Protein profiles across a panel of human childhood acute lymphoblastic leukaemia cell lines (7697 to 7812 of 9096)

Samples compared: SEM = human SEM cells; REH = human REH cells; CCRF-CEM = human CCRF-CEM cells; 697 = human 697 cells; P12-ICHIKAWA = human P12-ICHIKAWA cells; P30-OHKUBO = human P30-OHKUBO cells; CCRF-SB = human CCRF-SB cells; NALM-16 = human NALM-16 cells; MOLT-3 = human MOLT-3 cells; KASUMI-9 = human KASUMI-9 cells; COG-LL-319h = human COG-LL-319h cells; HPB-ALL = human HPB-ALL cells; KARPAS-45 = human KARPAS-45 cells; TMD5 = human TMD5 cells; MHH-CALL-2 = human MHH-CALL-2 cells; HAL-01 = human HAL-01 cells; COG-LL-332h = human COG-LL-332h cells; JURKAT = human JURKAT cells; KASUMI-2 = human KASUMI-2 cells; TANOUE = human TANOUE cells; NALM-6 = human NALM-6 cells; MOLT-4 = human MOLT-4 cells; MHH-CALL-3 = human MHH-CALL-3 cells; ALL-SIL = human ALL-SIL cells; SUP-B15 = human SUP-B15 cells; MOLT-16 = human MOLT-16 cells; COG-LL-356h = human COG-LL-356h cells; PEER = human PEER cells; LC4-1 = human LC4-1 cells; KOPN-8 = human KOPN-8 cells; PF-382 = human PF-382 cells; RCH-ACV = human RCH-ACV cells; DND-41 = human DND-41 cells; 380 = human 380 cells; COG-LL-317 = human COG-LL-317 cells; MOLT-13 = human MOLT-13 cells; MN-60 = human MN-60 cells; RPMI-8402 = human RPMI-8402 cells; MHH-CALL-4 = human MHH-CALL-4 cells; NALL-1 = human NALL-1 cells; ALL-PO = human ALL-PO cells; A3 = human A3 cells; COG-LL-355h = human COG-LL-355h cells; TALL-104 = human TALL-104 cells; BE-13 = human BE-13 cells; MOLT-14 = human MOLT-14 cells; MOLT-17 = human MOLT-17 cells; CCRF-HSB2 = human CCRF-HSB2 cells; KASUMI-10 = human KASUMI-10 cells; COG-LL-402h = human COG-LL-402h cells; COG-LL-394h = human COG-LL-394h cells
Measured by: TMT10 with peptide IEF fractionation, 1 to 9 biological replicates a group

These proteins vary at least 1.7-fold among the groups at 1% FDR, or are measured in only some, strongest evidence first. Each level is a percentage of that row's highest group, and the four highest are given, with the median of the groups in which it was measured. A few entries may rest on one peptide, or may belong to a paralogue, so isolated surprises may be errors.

symbol	name	levels
PRIM1	DNA primase small subunit	MOLT-4 (100), KARPAS-45 (97), MOLT-16 (96), HPB-ALL (96), median of 51 (78)
FXR2	RNA-binding protein FXR2	COG-LL-332h (100), ALL-PO (90), MOLT-13 (90), MOLT-16 (88), median of 51 (77)
TBC1D25	TBC1 domain family member 25	TANOUE (100), NALM-16 (98), KOPN-8 (96), TALL-104 (90), median of 51 (71)
ELP2	Elongator complex protein 2	MN-60 (100), KARPAS-45 (98), TANOUE (95), ALL-PO (91), median of 51 (76)
ETV3	ETS translocation variant 3	TALL-104 (100), CCRF-HSB2 (82), DND-41 (80), SEM (80), median of 51 (59)
ENTPD5	Nucleoside diphosphate phosphatase ENTPD5	NALM-16 (100), CCRF-HSB2 (89), CCRF-CEM (87), HAL-01 (85), median of 51 (65)
CCDC66	Coiled-coil domain-containing protein 66	MOLT-4 (100), JURKAT (91), RPMI-8402 (81), MOLT-3 (80), median of 51 (55)
TYW1	S-adenosyl-L-methionine-dependent tRNA 4-demethylwyosine synthase TYW1	TANOUE (100), SEM (94), PEER (91), MN-60 (91), median of 51 (60)
PCDHGB7	Protocadherin gamma-B7	REH (100), NALM-16 (61), CCRF-CEM (23), 697 (20), median of 8 (17)
CACNB1	Voltage-dependent L-type calcium channel subunit beta-1	LC4-1 (100), JURKAT (75), HPB-ALL (62), NALL-1 (59), median of 48 (37)
SLC25A22	Mitochondrial glutamate carrier 1	MN-60 (100), TALL-104 (97), 697 (80), MOLT-14 (80), median of 51 (60)
POLA1	DNA polymerase alpha catalytic subunit	TANOUE (100), HPB-ALL (94), MOLT-4 (92), COG-LL-319h (91), median of 51 (82)
LYSMD3	LysM and putative peptidoglycan-binding domain-containing protein 3	TALL-104 (100), BE-13 (99), DND-41 (92), CCRF-CEM (78), median of 51 (62)
MYO9B	myosin IXB	TALL-104 (100), CCRF-HSB2 (88), MOLT-13 (85), CCRF-SB (80), median of 51 (61)
EMG1	Ribosomal RNA small subunit methyltransferase NEP1	ALL-PO (100), TANOUE (89), NALM-6 (88), 380 (88), median of 51 (69)
MYL6	Myosin light polypeptide 6	SEM (100), MN-60 (94), TMD5 (85), JURKAT (83), median of 51 (58)
ATXN7L2	Ataxin-7-like protein 2	JURKAT (100), MOLT-4 (100), A3 (89), COG-LL-332h (88), median of 51 (66)
MICOS13	MICOS complex subunit MIC13	KASUMI-10 (100), TALL-104 (97), COG-LL-394h (95), MN-60 (95), median of 51 (66)
NEDD1	Protein NEDD1	HPB-ALL (100), PF-382 (85), P12-ICHIKAWA (85), MOLT-3 (83), median of 51 (69)
UBALD2	UBA-like domain-containing protein 2	TALL-104 (100), ALL-SIL (68), COG-LL-332h (66), DND-41 (59), median of 46 (39)
CDK17	Cyclin-dependent kinase 17	TALL-104 (100), CCRF-HSB2 (78), CCRF-SB (75), COG-LL-394h (75), median of 51 (55)
ZNF696	Zinc finger protein 696	SUP-B15 (100), 697 (88), TMD5 (81), KASUMI-9 (77), median of 51 (62)
SCAMP1	Secretory carrier-associated membrane protein 1	NALL-1 (100), MN-60 (98), COG-LL-355h (98), 697 (97), median of 51 (80)
INO80B	INO80 complex subunit B	380 (100), MHH-CALL-4 (95), COG-LL-355h (88), MHH-CALL-3 (86), median of 51 (60)
DDX47	Probable ATP-dependent RNA helicase DDX47	ALL-PO (100), TANOUE (89), NALM-6 (87), JURKAT (86), median of 51 (72)
CKS2	Cyclin-dependent kinases regulatory subunit 2	JURKAT (100), MOLT-4 (96), A3 (92), COG-LL-332h (92), median of 51 (67)
PARPBP	PCNA-interacting partner	TANOUE (100), SEM (87), MOLT-17 (82), REH (82), median of 51 (57)
TTL	Tubulin--tyrosine ligase	NALM-16 (100), CCRF-HSB2 (91), ALL-SIL (85), KARPAS-45 (83), median of 51 (68)
DBT	Lipoamide acyltransferase component of branched-chain alpha-keto acid dehydrogenase complex, mitochondrial	KASUMI-10 (100), ALL-PO (93), COG-LL-355h (89), TALL-104 (86), median of 51 (56)
ATG2A	Autophagy-related protein 2 homolog A	NALM-16 (100), MHH-CALL-3 (73), COG-LL-394h (65), NALM-6 (62), median of 51 (39)
PARP15	Protein mono-ADP-ribosyltransferase PARP15	697 (100), COG-LL-355h (71), KASUMI-10 (65), MHH-CALL-4 (59), median of 50 (38)
AHCYL2	Adenosylhomocysteinase 3	CCRF-HSB2 (100), COG-LL-355h (87), JURKAT (85), TALL-104 (74), median of 35 (49)
NIFK	MKI67 FHA domain-interacting nucleolar phosphoprotein	MN-60 (100), NALM-6 (95), TANOUE (94), A3 (90), median of 51 (73)
SLC35F6	Solute carrier family 35 member F6	TALL-104 (100), COG-LL-394h (74), CCRF-HSB2 (67), COG-LL-332h (56), median of 51 (37)
WDR90	WD repeat-containing protein 90	MOLT-17 (100), BE-13 (96), COG-LL-317 (94), KOPN-8 (93), median of 51 (70)
ARHGAP12	Rho GTPase-activating protein 12	MN-60 (100), CCRF-SB (92), ALL-SIL (80), HPB-ALL (79), median of 51 (56)
PDIK1L	Serine/threonine-protein kinase PDIK1L	COG-LL-394h (100), HPB-ALL (70), MOLT-3 (66), 697 (61), median of 50 (42)
BRI3	Membrane protein BRI3	COG-LL-394h (100), PEER (93), COG-LL-355h (82), KASUMI-10 (68), median of 51 (30)
NDUFV1	NADH dehydrogenase [ubiquinone] flavoprotein 1, mitochondrial	MHH-CALL-4 (100), MOLT-13 (96), COG-LL-402h (96), MN-60 (95), median of 51 (70)
MED9	Mediator of RNA polymerase II transcription subunit 9	RPMI-8402 (100), P12-ICHIKAWA (99), MOLT-14 (92), COG-LL-394h (89), median of 51 (72)
CUL4A	Cullin-4A	MN-60 (100), TALL-104 (89), PF-382 (88), TANOUE (86), median of 51 (65)
MIB1	E3 ubiquitin-protein ligase MIB1	TALL-104 (100), REH (93), COG-LL-317 (75), 697 (71), median of 51 (63)
PFDN4	Prefoldin subunit 4	DND-41 (100), MOLT-4 (93), A3 (90), JURKAT (89), median of 51 (69)
AL355385.2		TANOUE (100), ALL-PO (100), NALM-16 (99), CCRF-SB (98), median of 51 (76)
SUMO1	Small ubiquitin-related modifier 1	DND-41 (100), COG-LL-332h (86), MOLT-13 (82), COG-LL-317 (81), median of 51 (65)
MKRN1	E3 ubiquitin-protein ligase makorin-1	KOPN-8 (100), KASUMI-10 (99), MN-60 (89), KASUMI-2 (88), median of 51 (68)
EIF3E	Eukaryotic translation initiation factor 3 subunit E	MN-60 (100), TANOUE (82), 697 (79), HPB-ALL (78), median of 51 (67)
BAD	Bcl2-associated agonist of cell death	COG-LL-394h (100), TALL-104 (70), PEER (68), COG-LL-332h (68), median of 51 (56)
AC004706.3	novel protein	HPB-ALL (100), CCRF-HSB2 (90), MOLT-3 (67), MOLT-13 (67), median of 51 (47)
NSL1	Kinetochore-associated protein NSL1 homolog	MHH-CALL-3 (100), COG-LL-319h (99), PF-382 (90), COG-LL-402h (89), median of 51 (75)
VHL	von Hippel-Lindau disease tumor suppressor	A3 (100), JURKAT (99), COG-LL-332h (98), REH (95), median of 51 (75)
CPAP	Centrosomal P4.1-associated protein	TANOUE (100), HPB-ALL (95), KARPAS-45 (92), JURKAT (89), median of 51 (66)
CSRNP2	Cysteine/serine-rich nuclear protein 2	NALM-16 (100), MHH-CALL-3 (96), MOLT-17 (63), MOLT-16 (46), median of 51 (23)
NOVA2	RNA-binding protein Nova-2	MOLT-17 (100), P12-ICHIKAWA (94), JURKAT (90), REH (88), median of 48 (73)
RPF1	Ribosome production factor 1	JURKAT (100), DND-41 (94), A3 (91), MN-60 (91), median of 51 (70)
ENOX1	Ecto-NOX disulfide-thiol exchanger 1	A3 (100), 697 (90), ALL-PO (41), TALL-104 (39), median of 16 (28)
CDC26	Anaphase-promoting complex subunit CDC26	TANOUE (100), P12-ICHIKAWA (91), MOLT-4 (88), PF-382 (81), median of 51 (65)
PGP	Glycerol-3-phosphate phosphatase	PEER (100), A3 (98), BE-13 (92), COG-LL-356h (87), median of 51 (63)
GATB	Glutamyl-tRNA(Gln) amidotransferase subunit B, mitochondrial	KOPN-8 (100), LC4-1 (93), P30-OHKUBO (91), COG-LL-356h (87), median of 51 (73)
SCLT1	Sodium channel and clathrin linker 1	CCRF-CEM (100), KARPAS-45 (98), CCRF-SB (91), COG-LL-356h (90), median of 51 (69)
CEP89	Centrosomal protein of 89 kDa	COG-LL-355h (100), MHH-CALL-3 (72), 380 (70), P12-ICHIKAWA (69), median of 51 (57)
VPS52	Vacuolar protein sorting-associated protein 52 homolog	TALL-104 (100), KASUMI-2 (94), PEER (89), BE-13 (89), median of 51 (74)
SLC45A3	Solute carrier family 45 member 3	COG-LL-356h (100), CCRF-SB (70), RPMI-8402 (55), TALL-104 (50), median of 44 (25)
HMG20B	SWI/SNF-related matrix-associated actin-dependent regulator of chromatin subfamily E member 1-related	PEER (100), BE-13 (98), RPMI-8402 (97), KASUMI-9 (87), median of 51 (72)
LEMD2	LEM domain-containing protein 2	TALL-104 (100), PEER (95), ALL-SIL (89), DND-41 (85), median of 51 (68)
EXO1	Exonuclease 1	TANOUE (100), A3 (91), REH (85), 697 (84), median of 51 (66)
AARS2	Alanine--tRNA ligase, mitochondrial	ALL-PO (100), NALM-6 (75), COG-LL-355h (75), TMD5 (69), median of 51 (61)
SDCBP	Syntenin-1	HPB-ALL (100), COG-LL-317 (87), MOLT-3 (85), MOLT-16 (75), median of 37 (42)
STAU1	Double-stranded RNA-binding protein Staufen homolog 1	TANOUE (100), JURKAT (94), COG-LL-356h (89), MOLT-16 (83), median of 51 (59)
RPL24	ribosomal protein L24	MN-60 (100), 697 (94), COG-LL-356h (87), CCRF-SB (85), median of 51 (68)
PALB2	Partner and localizer of BRCA2	KARPAS-45 (100), LC4-1 (94), MOLT-3 (93), RPMI-8402 (93), median of 51 (73)
METTL14	N(6)-adenosine-methyltransferase non-catalytic subunit METTL14	COG-LL-394h (100), COG-LL-402h (97), RPMI-8402 (94), KARPAS-45 (90), median of 51 (78)
NXPE3	NXPE family member 3	PF-382 (100), MOLT-13 (97), A3 (93), DND-41 (92), median of 47 (56)
NR2C2	Nuclear receptor subfamily 2 group C member 2	COG-LL-394h (100), KASUMI-2 (95), CCRF-HSB2 (91), MHH-CALL-3 (90), median of 51 (66)
DHDDS	Dehydrodolichyl diphosphate synthase complex subunit DHDDS	SEM (100), NALM-6 (99), CCRF-SB (97), TANOUE (96), median of 51 (63)
C18orf21	UPF0711 protein C18orf21	697 (100), A3 (91), MN-60 (87), KASUMI-2 (79), median of 51 (66)
IMP3	U3 small nucleolar ribonucleoprotein protein IMP3	697 (100), TANOUE (100), ALL-PO (98), MN-60 (98), median of 51 (79)
NLRP1	NACHT, LRR and PYD domains-containing protein 1	TMD5 (100), KOPN-8 (89), COG-LL-355h (81), TALL-104 (80), median of 49 (59)
EMSY	BRCA2-interacting transcriptional repressor EMSY	TMD5 (100), HPB-ALL (99), COG-LL-394h (96), DND-41 (96), median of 51 (81)
ATF6	Cyclic AMP-dependent transcription factor ATF-6 alpha	JURKAT (100), A3 (81), TANOUE (73), RPMI-8402 (70), median of 51 (50)
SPC24	Kinetochore protein Spc24	MHH-CALL-3 (100), COG-LL-317 (94), CCRF-CEM (92), MOLT-3 (89), median of 51 (68)
PARK7	Parkinson disease protein 7	MOLT-16 (100), COG-LL-356h (95), MN-60 (95), CCRF-SB (92), median of 51 (77)
BPTF	bromodomain PHD finger transcription factor	MOLT-3 (100), COG-LL-402h (99), MOLT-14 (95), COG-LL-319h (88), median of 51 (68)
ABHD16A	Phosphatidylserine lipase ABHD16A	BE-13 (100), MOLT-13 (86), PEER (81), COG-LL-394h (76), median of 51 (62)
ATG5	Autophagy protein 5	COG-LL-394h (100), ALL-SIL (91), TALL-104 (91), COG-LL-355h (87), median of 51 (70)
PPA2	Inorganic pyrophosphatase 2, mitochondrial	ALL-PO (100), COG-LL-356h (94), RPMI-8402 (91), KASUMI-9 (86), median of 51 (69)
RBM4B	RNA-binding protein 4B	MHH-CALL-3 (100), NALM-6 (97), COG-LL-402h (97), 380 (82), median of 51 (69)
PARP2	Poly [ADP-ribose] polymerase 2	NALL-1 (100), REH (86), KARPAS-45 (68), KASUMI-9 (61), median of 8 (48)
POLR3F	DNA-directed RNA polymerase III subunit RPC6	TANOUE (100), MOLT-4 (94), ALL-PO (92), MOLT-3 (89), median of 51 (72)
GTF2A2	Transcription initiation factor IIA subunit 2	DND-41 (100), COG-LL-332h (88), COG-LL-394h (86), PF-382 (85), median of 51 (66)
FBH1	F-box DNA helicase 1	SUP-B15 (100), MHH-CALL-4 (99), CCRF-CEM (96), MN-60 (88), median of 51 (71)
GPAA1	GPI-anchor transamidase component GPAA1	ALL-PO (100), CCRF-CEM (98), COG-LL-394h (97), TALL-104 (94), median of 51 (71)
H3Y1	Histone H3.Y	COG-LL-402h (100), MN-60 (85), COG-LL-355h (84), MOLT-3 (77), median of 50 (55)
PPP1R15B	Protein phosphatase 1 regulatory subunit 15B	TANOUE (100), MN-60 (99), SUP-B15 (94), PF-382 (94), median of 51 (74)
MMUT	Methylmalonyl-CoA mutase, mitochondrial	MOLT-13 (100), BE-13 (87), PEER (84), JURKAT (83), median of 51 (69)
TMED1	Transmembrane emp24 domain-containing protein 1	NALL-1 (100), MOLT-14 (97), COG-LL-355h (97), ALL-PO (93), median of 51 (71)
FBXL20	F-box/LRR-repeat protein 20	LC4-1 (100), RPMI-8402 (95), TMD5 (93), COG-LL-394h (91), median of 51 (63)
ZNF503	Zinc finger protein 503	MOLT-14 (100), COG-LL-332h (73), MOLT-16 (72), MOLT-17 (63), median of 20 (25)
TTLL4	Tubulin monoglutamylase TTLL4	DND-41 (100), PEER (80), HPB-ALL (75), JURKAT (75), median of 51 (44)
ZNHIT1	Zinc finger HIT domain-containing protein 1	HPB-ALL (100), SEM (72), COG-LL-332h (72), P12-ICHIKAWA (71), median of 51 (59)
MAPK14	Mitogen-activated protein kinase 14	PEER (100), BE-13 (87), CCRF-HSB2 (82), COG-LL-394h (82), median of 51 (61)
PHTF2	Protein PHTF2	CCRF-SB (100), TALL-104 (83), COG-LL-356h (69), CCRF-HSB2 (68), median of 50 (40)
KCTD7	BTB/POZ domain-containing protein KCTD7	KASUMI-2 (100), TANOUE (85), TALL-104 (81), MHH-CALL-3 (80), median of 43 (37)
NDUFAF5	Arginine-hydroxylase NDUFAF5, mitochondrial	MOLT-4 (100), A3 (88), MN-60 (88), CCRF-SB (86), median of 51 (65)
TIA1	TIA1 cytotoxic granule associated RNA binding protein	COG-LL-394h (100), REH (95), COG-LL-402h (95), MOLT-13 (90), median of 51 (77)
SNAI1	Zinc finger protein SNAI1	RCH-ACV (100), NALM-16 (78), MHH-CALL-2 (66), REH (54), median of 21 (36)
SPATC1L	Speriolin-like protein	SEM (100), ALL-PO (98), NALM-6 (93), HPB-ALL (93), median of 47 (53)
TOM1	Target of Myb1 membrane trafficking protein	ALL-PO (100), BE-13 (100), COG-LL-355h (98), TMD5 (98), median of 51 (72)
ZNF277	Zinc finger protein 277	PEER (100), TANOUE (98), JURKAT (96), A3 (94), median of 51 (64)
MGME1	Mitochondrial genome maintenance exonuclease 1	TANOUE (100), HPB-ALL (88), TMD5 (87), 697 (87), median of 51 (69)
KNTC1	Kinetochore-associated protein 1	COG-LL-319h (100), MOLT-14 (92), 380 (90), REH (89), median of 51 (76)
TLE5	TLE family member 5	DND-41 (100), COG-LL-332h (96), KARPAS-45 (94), CCRF-CEM (92), median of 51 (74)
NCKIPSD	NCK-interacting protein with SH3 domain	KOPN-8 (100), COG-LL-356h (99), CCRF-SB (97), A3 (95), median of 51 (66)
SP1	Transcription factor Sp1	COG-LL-319h (100), 380 (93), SEM (88), NALL-1 (87), median of 51 (70)
NDUFB4	NADH dehydrogenase [ubiquinone] 1 beta subcomplex subunit 4	MHH-CALL-4 (100), COG-LL-355h (93), MOLT-14 (92), COG-LL-317 (91), median of 51 (73)
CZIB	CXXC motif containing zinc binding protein	DND-41 (100), RPMI-8402 (99), COG-LL-394h (97), KARPAS-45 (95), median of 51 (82)